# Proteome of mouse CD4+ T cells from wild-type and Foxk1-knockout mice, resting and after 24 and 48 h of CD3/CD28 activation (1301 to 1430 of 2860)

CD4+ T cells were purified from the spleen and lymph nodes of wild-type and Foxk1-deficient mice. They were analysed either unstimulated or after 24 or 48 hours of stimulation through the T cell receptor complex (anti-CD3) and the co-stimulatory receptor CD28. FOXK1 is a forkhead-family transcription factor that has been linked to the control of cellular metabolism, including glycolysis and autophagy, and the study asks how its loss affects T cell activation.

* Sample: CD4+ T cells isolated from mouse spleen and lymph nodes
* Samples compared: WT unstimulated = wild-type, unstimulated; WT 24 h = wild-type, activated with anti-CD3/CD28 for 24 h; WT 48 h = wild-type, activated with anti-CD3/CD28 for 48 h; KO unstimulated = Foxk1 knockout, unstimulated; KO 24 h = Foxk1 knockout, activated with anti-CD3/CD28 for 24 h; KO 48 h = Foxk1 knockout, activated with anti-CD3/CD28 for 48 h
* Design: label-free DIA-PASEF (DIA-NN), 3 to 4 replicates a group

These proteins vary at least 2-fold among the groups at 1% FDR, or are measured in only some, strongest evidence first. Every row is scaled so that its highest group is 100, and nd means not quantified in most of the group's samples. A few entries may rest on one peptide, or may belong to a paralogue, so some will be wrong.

* Hs1bp3 | WT unstimulated = 90, WT 24 h = 55, WT 48 h = 40, KO unstimulated = 100, KO 24 h = 74, KO 48 h = 48
* Stat5a | WT unstimulated = 52, WT 24 h = 100, WT 48 h = 87, KO unstimulated = 45, KO 24 h = 86, KO 48 h = 88
* Chrac1 | WT unstimulated = 33, WT 24 h = 63, WT 48 h = 90, KO unstimulated = 47, KO 24 h = 75, KO 48 h = 100
* Kif23 | WT unstimulated = 27, WT 24 h = 45, WT 48 h = 100, KO unstimulated = nd, KO 24 h = 29, KO 48 h = 96
* Nudt4 | WT unstimulated = 39, WT 24 h = 57, WT 48 h = 100, KO unstimulated = nd, KO 24 h = 34, KO 48 h = 94
* Agap2 | WT unstimulated = 100, WT 24 h = 59, WT 48 h = 45, KO unstimulated = 85, KO 24 h = 56, KO 48 h = 42
* Sec61g | WT unstimulated = 23, WT 24 h = 92, WT 48 h = 44, KO unstimulated = 100, KO 24 h = 76, KO 48 h = 54
* Rbm19 | WT unstimulated = 48, WT 24 h = 88, WT 48 h = 100, KO unstimulated = 46, KO 24 h = 78, KO 48 h = 86
* As3mt | WT unstimulated = 81, WT 24 h = 52, WT 48 h = 36, KO unstimulated = 100, KO 24 h = 68, KO 48 h = 50
* Clns1a | WT unstimulated = 35, WT 24 h = 69, WT 48 h = 95, KO unstimulated = 35, KO 24 h = 79, KO 48 h = 100
* Sntb2 | WT unstimulated = 88, WT 24 h = 33, WT 48 h = 26, KO unstimulated = 100, KO 24 h = 48, KO 48 h = 26
* Dynlrb1 | WT unstimulated = 25, WT 24 h = 100, WT 48 h = 71, KO unstimulated = 34, KO 24 h = 83, KO 48 h = 69
* Rps4x | WT unstimulated = 54, WT 24 h = 98, WT 48 h = 100, KO unstimulated = 49, KO 24 h = 91, KO 48 h = 100
* Bpgm | WT unstimulated = 63, WT 24 h = 31, WT 48 h = 29, KO unstimulated = 100, KO 24 h = 44, KO 48 h = 27
* Daxx | WT unstimulated = 100, WT 24 h = 51, WT 48 h = 18, KO unstimulated = 71, KO 24 h = 60, KO 48 h = 32
* Drg2 | WT unstimulated = 46, WT 24 h = 83, WT 48 h = 100, KO unstimulated = 46, KO 24 h = 72, KO 48 h = 94
* Etnk1 | WT unstimulated = 40, WT 24 h = 100, WT 48 h = 71, KO unstimulated = 31, KO 24 h = 87, KO 48 h = 66
* Oasl1 | WT unstimulated = 92, WT 24 h = 27, WT 48 h = nd, KO unstimulated = 100, KO 24 h = 38, KO 48 h = nd
* Ptcd3 | WT unstimulated = 44, WT 24 h = 82, WT 48 h = 92, KO unstimulated = 53, KO 24 h = 74, KO 48 h = 100
* Kmt5c | WT unstimulated = 100, WT 24 h = 47, WT 48 h = 42, KO unstimulated = 93, KO 24 h = 48, KO 48 h = 48
* Rpl7 | WT unstimulated = 52, WT 24 h = 100, WT 48 h = 95, KO unstimulated = 46, KO 24 h = 73, KO 48 h = 94
* Serpinf1 | WT unstimulated = nd, WT 24 h = 85, WT 48 h = 31, KO unstimulated = nd, KO 24 h = 100, KO 48 h = 43
* Slc44a1 | WT unstimulated = 71, WT 24 h = 60, WT 48 h = 30, KO unstimulated = 100, KO 24 h = 78, KO 48 h = 50
* Setdb2 | WT unstimulated = 100, WT 24 h = 44, WT 48 h = 36, KO unstimulated = 77, KO 24 h = 45, KO 48 h = 36
* Selenoo | WT unstimulated = 100, WT 24 h = 66, WT 48 h = 44, KO unstimulated = 90, KO 24 h = 71, KO 48 h = 48
* Nucb2 | WT unstimulated = 65, WT 24 h = 37, WT 48 h = 26, KO unstimulated = 100, KO 24 h = 34, KO 48 h = 25
* Igfbp7 | WT unstimulated = 46, WT 24 h = 19, WT 48 h = 11, KO unstimulated = 100, KO 24 h = 32, KO 48 h = 11
* Egfl7 | WT unstimulated = 69, WT 24 h = 37, WT 48 h = 22, KO unstimulated = 100, KO 24 h = 38, KO 48 h = 21
* Ak3 | WT unstimulated = 84, WT 24 h = 57, WT 48 h = 44, KO unstimulated = 100, KO 24 h = 61, KO 48 h = 43
* Cct8 | WT unstimulated = 58, WT 24 h = 92, WT 48 h = 100, KO unstimulated = 46, KO 24 h = 80, KO 48 h = 97
* Adh1 | WT unstimulated = 82, WT 24 h = 56, WT 48 h = 32, KO unstimulated = 100, KO 24 h = 57, KO 48 h = 33
* Gtf2e2 | WT unstimulated = 43, WT 24 h = 73, WT 48 h = 100, KO unstimulated = 40, KO 24 h = 67, KO 48 h = 87
* Klf3 | WT unstimulated = 100, WT 24 h = 34, WT 48 h = 16, KO unstimulated = 67, KO 24 h = 34, KO 48 h = nd
* Strn | WT unstimulated = 100, WT 24 h = 67, WT 48 h = 47, KO unstimulated = 93, KO 24 h = 62, KO 48 h = 47
* Anxa4 | WT unstimulated = 73, WT 24 h = 42, WT 48 h = 46, KO unstimulated = 100, KO 24 h = 56, KO 48 h = 45
* Tgfbr1 | WT unstimulated = 39, WT 24 h = 93, WT 48 h = 54, KO unstimulated = 40, KO 24 h = 100, KO 48 h = 65
* Psmc4 | WT unstimulated = 52, WT 24 h = 83, WT 48 h = 100, KO unstimulated = 49, KO 24 h = 82, KO 48 h = 87
* Glrx3 | WT unstimulated = 53, WT 24 h = 87, WT 48 h = 100, KO unstimulated = 43, KO 24 h = 82, KO 48 h = 86
* Prep | WT unstimulated = 47, WT 24 h = 84, WT 48 h = 90, KO unstimulated = 50, KO 24 h = 78, KO 48 h = 100
* Mycl | WT unstimulated = 88, WT 24 h = 39, WT 48 h = 35, KO unstimulated = 100, KO 24 h = 51, KO 48 h = 26
* Myom1 | WT unstimulated = 26, WT 24 h = 12, WT 48 h = 9, KO unstimulated = 100, KO 24 h = 41, KO 48 h = 20
* Itga4 | WT unstimulated = 100, WT 24 h = 48, WT 48 h = 46, KO unstimulated = 95, KO 24 h = 56, KO 48 h = 41
* Itpr1 | WT unstimulated = 89, WT 24 h = 50, WT 48 h = 46, KO unstimulated = 100, KO 24 h = 52, KO 48 h = 43
* Cpne1 | WT unstimulated = 100, WT 24 h = 71, WT 48 h = 48, KO unstimulated = 94, KO 24 h = 63, KO 48 h = 45
* Desi1 | WT unstimulated = 39, WT 24 h = 80, WT 48 h = 82, KO unstimulated = 34, KO 24 h = 61, KO 48 h = 100
* Larp4b | WT unstimulated = 49, WT 24 h = 92, WT 48 h = 100, KO unstimulated = 45, KO 24 h = 77, KO 48 h = 88
* Atp5if1 | WT unstimulated = 79, WT 24 h = 39, WT 48 h = 98, KO unstimulated = 98, KO 24 h = 45, KO 48 h = 100
* Cript | WT unstimulated = 100, WT 24 h = 58, WT 48 h = 20, KO unstimulated = 64, KO 24 h = 53, KO 48 h = 39
* Pip5k1a | WT unstimulated = 38, WT 24 h = 70, WT 48 h = 100, KO unstimulated = 39, KO 24 h = 64, KO 48 h = 80
* Surf2 | WT unstimulated = 48, WT 24 h = 80, WT 48 h = 100, KO unstimulated = 40, KO 24 h = 63, KO 48 h = 83
* Cp | WT unstimulated = 78, WT 24 h = 26, WT 48 h = nd, KO unstimulated = 100, KO 24 h = 29, KO 48 h = nd
* Fam78a | WT unstimulated = 100, WT 24 h = 36, WT 48 h = 35, KO unstimulated = 73, KO 24 h = 37, KO 48 h = 32
* Ctsz | WT unstimulated = 63, WT 24 h = 51, WT 48 h = 44, KO unstimulated = 100, KO 24 h = 46, KO 48 h = 39
* Ngly1 | WT unstimulated = 100, WT 24 h = 71, WT 48 h = 43, KO unstimulated = 93, KO 24 h = 73, KO 48 h = 52
* Gbe1 | WT unstimulated = 100, WT 24 h = 69, WT 48 h = 47, KO unstimulated = 98, KO 24 h = 81, KO 48 h = 47
* Carm1 | WT unstimulated = 44, WT 24 h = 78, WT 48 h = 100, KO unstimulated = 47, KO 24 h = 74, KO 48 h = 99
* Cct7 | WT unstimulated = 55, WT 24 h = 92, WT 48 h = 91, KO unstimulated = 47, KO 24 h = 78, KO 48 h = 100
* Sntb1 | WT unstimulated = 100, WT 24 h = 88, WT 48 h = 48, KO unstimulated = 94, KO 24 h = 78, KO 48 h = 44
* Slx9 | WT unstimulated = 49, WT 24 h = 100, WT 48 h = 96, KO unstimulated = 43, KO 24 h = 83, KO 48 h = 94
* Mad2l1 | WT unstimulated = 33, WT 24 h = 59, WT 48 h = 86, KO unstimulated = 34, KO 24 h = 41, KO 48 h = 100
* Tgtp2/Tgtp1 | WT unstimulated = 57, WT 24 h = 83, WT 48 h = 99, KO unstimulated = 42, KO 24 h = 85, KO 48 h = 100
* Entpd5 | WT unstimulated = 100, WT 24 h = 55, WT 48 h = 35, KO unstimulated = 81, KO 24 h = 54, KO 48 h = 33
* Polr1f | WT unstimulated = 41, WT 24 h = 72, WT 48 h = 97, KO unstimulated = 40, KO 24 h = 64, KO 48 h = 100
* Paqr9 | WT unstimulated = 46, WT 24 h = nd, WT 48 h = nd, KO unstimulated = 100, KO 24 h = 17, KO 48 h = nd
* Pdcd2l | WT unstimulated = 27, WT 24 h = 75, WT 48 h = 100, KO unstimulated = 26, KO 24 h = 66, KO 48 h = 84
* Rrp15 | WT unstimulated = 50, WT 24 h = 74, WT 48 h = 100, KO unstimulated = 37, KO 24 h = 77, KO 48 h = 93
* Ifih1 | WT unstimulated = 49, WT 24 h = 37, WT 48 h = 100, KO unstimulated = 39, KO 24 h = 35, KO 48 h = 65
* F5 | WT unstimulated = 43, WT 24 h = 73, WT 48 h = 19, KO unstimulated = 48, KO 24 h = 100, KO 48 h = 26
* Cytip | WT unstimulated = 100, WT 24 h = 40, WT 48 h = 42, KO unstimulated = 86, KO 24 h = 51, KO 48 h = 42
* Tet2 | WT unstimulated = 8, WT 24 h = 36, WT 48 h = 100, KO unstimulated = nd, KO 24 h = 20, KO 48 h = 69
* Trim14 | WT unstimulated = 100, WT 24 h = 46, WT 48 h = 40, KO unstimulated = 95, KO 24 h = 68, KO 48 h = 63
* Aoc3 | WT unstimulated = 63, WT 24 h = 41, WT 48 h = 22, KO unstimulated = 100, KO 24 h = 60, KO 48 h = 24
* Spdl1 | WT unstimulated = nd, WT 24 h = 61, WT 48 h = 100, KO unstimulated = nd, KO 24 h = 41, KO 48 h = 88
* Gtf3a | WT unstimulated = 30, WT 24 h = 58, WT 48 h = 100, KO unstimulated = nd, KO 24 h = nd, KO 48 h = 91
* Ganc | WT unstimulated = 100, WT 24 h = 49, WT 48 h = 33, KO unstimulated = 95, KO 24 h = 69, KO 48 h = 31
* Aimp2 | WT unstimulated = 32, WT 24 h = 62, WT 48 h = 100, KO unstimulated = 30, KO 24 h = 64, KO 48 h = 93
* Zfp59 | WT unstimulated = 100, WT 24 h = 59, WT 48 h = 35, KO unstimulated = 77, KO 24 h = 64, KO 48 h = 38
* Irak2 | WT unstimulated = 31, WT 24 h = 62, WT 48 h = 100, KO unstimulated = 40, KO 24 h = 59, KO 48 h = 78
* Prrc2c | WT unstimulated = 54, WT 24 h = 87, WT 48 h = 100, KO unstimulated = 48, KO 24 h = 76, KO 48 h = 97
* Eif4a1 | WT unstimulated = 43, WT 24 h = 98, WT 48 h = 98, KO unstimulated = 42, KO 24 h = 82, KO 48 h = 100
* Mettl13 | WT unstimulated = 43, WT 24 h = 91, WT 48 h = 100, KO unstimulated = 47, KO 24 h = 82, KO 48 h = 100
* Cox7a1 | WT unstimulated = 23, WT 24 h = 13, WT 48 h = 8, KO unstimulated = 100, KO 24 h = 79, KO 48 h = 36
* Hsp90ab1 | WT unstimulated = 51, WT 24 h = 98, WT 48 h = 86, KO unstimulated = 46, KO 24 h = 100, KO 48 h = 90
* Spin2c | WT unstimulated = nd, WT 24 h = 61, WT 48 h = 32, KO unstimulated = 100, KO 24 h = 58, KO 48 h = 30
* Sdcbp | WT unstimulated = 38, WT 24 h = 93, WT 48 h = 96, KO unstimulated = 39, KO 24 h = 94, KO 48 h = 100
* Rpsa | WT unstimulated = 42, WT 24 h = 97, WT 48 h = 91, KO unstimulated = 47, KO 24 h = 98, KO 48 h = 100
* Arap1 | WT unstimulated = 92, WT 24 h = 65, WT 48 h = 38, KO unstimulated = 100, KO 24 h = 70, KO 48 h = 43
* C1qbp | WT unstimulated = 36, WT 24 h = 77, WT 48 h = 99, KO unstimulated = 36, KO 24 h = 80, KO 48 h = 100
* Fah | WT unstimulated = 82, WT 24 h = 42, WT 48 h = nd, KO unstimulated = 100, KO 24 h = 61, KO 48 h = 29
* Tmem109 | WT unstimulated = 71, WT 24 h = 55, WT 48 h = 28, KO unstimulated = 100, KO 24 h = 60, KO 48 h = 36
* Col18a1 | WT unstimulated = 75, WT 24 h = 48, WT 48 h = 15, KO unstimulated = 100, KO 24 h = 50, KO 48 h = 25
* Eif3e | WT unstimulated = 49, WT 24 h = 95, WT 48 h = 100, KO unstimulated = 48, KO 24 h = 79, KO 48 h = 100
* 1600014C10Rik | WT unstimulated = 100, WT 24 h = 48, WT 48 h = 31, KO unstimulated = 72, KO 24 h = 42, KO 48 h = 51
* Zfp41 | WT unstimulated = 100, WT 24 h = 34, WT 48 h = nd, KO unstimulated = 78, KO 24 h = 28, KO 48 h = nd
* Terf2 | WT unstimulated = 85, WT 24 h = 50, WT 48 h = 38, KO unstimulated = 100, KO 24 h = 53, KO 48 h = 47
* Nup210 | WT unstimulated = 97, WT 24 h = 68, WT 48 h = 48, KO unstimulated = 100, KO 24 h = 63, KO 48 h = 56
* Fads2 | WT unstimulated = 29, WT 24 h = 25, WT 48 h = 100, KO unstimulated = 36, KO 24 h = 33, KO 48 h = 59
* Baz1a | WT unstimulated = 49, WT 24 h = 61, WT 48 h = 100, KO unstimulated = 50, KO 24 h = 55, KO 48 h = 90
* Slc25a35 | WT unstimulated = 94, WT 24 h = 42, WT 48 h = 24, KO unstimulated = 100, KO 24 h = 58, KO 48 h = 38
* Atad2 | WT unstimulated = 45, WT 24 h = 100, WT 48 h = 74, KO unstimulated = 45, KO 24 h = 78, KO 48 h = 77
* Elof1 | WT unstimulated = 25, WT 24 h = 35, WT 48 h = 86, KO unstimulated = nd, KO 24 h = 19, KO 48 h = 100
* Ncl | WT unstimulated = 51, WT 24 h = 96, WT 48 h = 100, KO unstimulated = 48, KO 24 h = 83, KO 48 h = 97
* Ormdl1 | WT unstimulated = 81, WT 24 h = 79, WT 48 h = 24, KO unstimulated = 100, KO 24 h = 71, KO 48 h = 61
* Arfip2 | WT unstimulated = 45, WT 24 h = 67, WT 48 h = 100, KO unstimulated = 43, KO 24 h = 77, KO 48 h = 95
* Mrps7 | WT unstimulated = 48, WT 24 h = 69, WT 48 h = 97, KO unstimulated = 43, KO 24 h = 69, KO 48 h = 100
* Dpy19l1 | WT unstimulated = 86, WT 24 h = 47, WT 48 h = 32, KO unstimulated = 100, KO 24 h = 53, KO 48 h = 34
* Dcaf12 | WT unstimulated = nd, WT 24 h = 61, WT 48 h = 100, KO unstimulated = 30, KO 24 h = 83, KO 48 h = 92
* Asrgl1 | WT unstimulated = 100, WT 24 h = 47, WT 48 h = 40, KO unstimulated = 96, KO 24 h = 47, KO 48 h = 41
* Pou2f2 | WT unstimulated = 29, WT 24 h = 100, WT 48 h = 50, KO unstimulated = 36, KO 24 h = 83, KO 48 h = 51
* Itga2 | WT unstimulated = 82, WT 24 h = 24, WT 48 h = nd, KO unstimulated = 100, KO 24 h = 38, KO 48 h = 22
* Rpl6 | WT unstimulated = 50, WT 24 h = 90, WT 48 h = 100, KO unstimulated = 48, KO 24 h = 84, KO 48 h = 88
* Gp9 | WT unstimulated = 74, WT 24 h = 26, WT 48 h = nd, KO unstimulated = 100, KO 24 h = 35, KO 48 h = 20
* Wdr74 | WT unstimulated = 50, WT 24 h = 77, WT 48 h = 97, KO unstimulated = 43, KO 24 h = 63, KO 48 h = 100
* Stau1 | WT unstimulated = 54, WT 24 h = 87, WT 48 h = 100, KO unstimulated = 44, KO 24 h = 86, KO 48 h = 100
* Myh9 | WT unstimulated = 90, WT 24 h = 65, WT 48 h = 46, KO unstimulated = 100, KO 24 h = 68, KO 48 h = 46
* Mbd2 | WT unstimulated = 92, WT 24 h = 54, WT 48 h = 41, KO unstimulated = 100, KO 24 h = 54, KO 48 h = 46
* Ccdc59 | WT unstimulated = 42, WT 24 h = 64, WT 48 h = 100, KO unstimulated = 36, KO 24 h = 56, KO 48 h = 68
* Etv6 | WT unstimulated = 39, WT 24 h = 52, WT 48 h = 89, KO unstimulated = 39, KO 24 h = 60, KO 48 h = 100
* Sgo2a | WT unstimulated = nd, WT 24 h = 43, WT 48 h = 100, KO unstimulated = nd, KO 24 h = 31, KO 48 h = 95
* Rps8 | WT unstimulated = 51, WT 24 h = 90, WT 48 h = 100, KO unstimulated = 45, KO 24 h = 75, KO 48 h = 95
* Hibch | WT unstimulated = 100, WT 24 h = 58, WT 48 h = 43, KO unstimulated = 91, KO 24 h = 63, KO 48 h = 50
* Synpo2 | WT unstimulated = 50, WT 24 h = 21, WT 48 h = 30, KO unstimulated = 100, KO 24 h = 31, KO 48 h = 16
* Tmppe | WT unstimulated = 100, WT 24 h = 66, WT 48 h = 34, KO unstimulated = 86, KO 24 h = 78, KO 48 h = 38
* Cul2 | WT unstimulated = 48, WT 24 h = 76, WT 48 h = 96, KO unstimulated = 48, KO 24 h = 71, KO 48 h = 100
* Ly9 | WT unstimulated = 51, WT 24 h = 73, WT 48 h = 100, KO unstimulated = 43, KO 24 h = 71, KO 48 h = 92
* Cutc | WT unstimulated = 88, WT 24 h = 48, WT 48 h = 34, KO unstimulated = 100, KO 24 h = 49, KO 48 h = 34
* Pcyox1 | WT unstimulated = 80, WT 24 h = 50, WT 48 h = 42, KO unstimulated = 100, KO 24 h = 64, KO 48 h = 42
* Fahd2a | WT unstimulated = 100, WT 24 h = 59, WT 48 h = 36, KO unstimulated = 92, KO 24 h = 63, KO 48 h = 34
* Abhd12 | WT unstimulated = 82, WT 24 h = 61, WT 48 h = 45, KO unstimulated = 100, KO 24 h = 63, KO 48 h = 47
* Cmss1 | WT unstimulated = 46, WT 24 h = 68, WT 48 h = 100, KO unstimulated = 44, KO 24 h = 61, KO 48 h = 95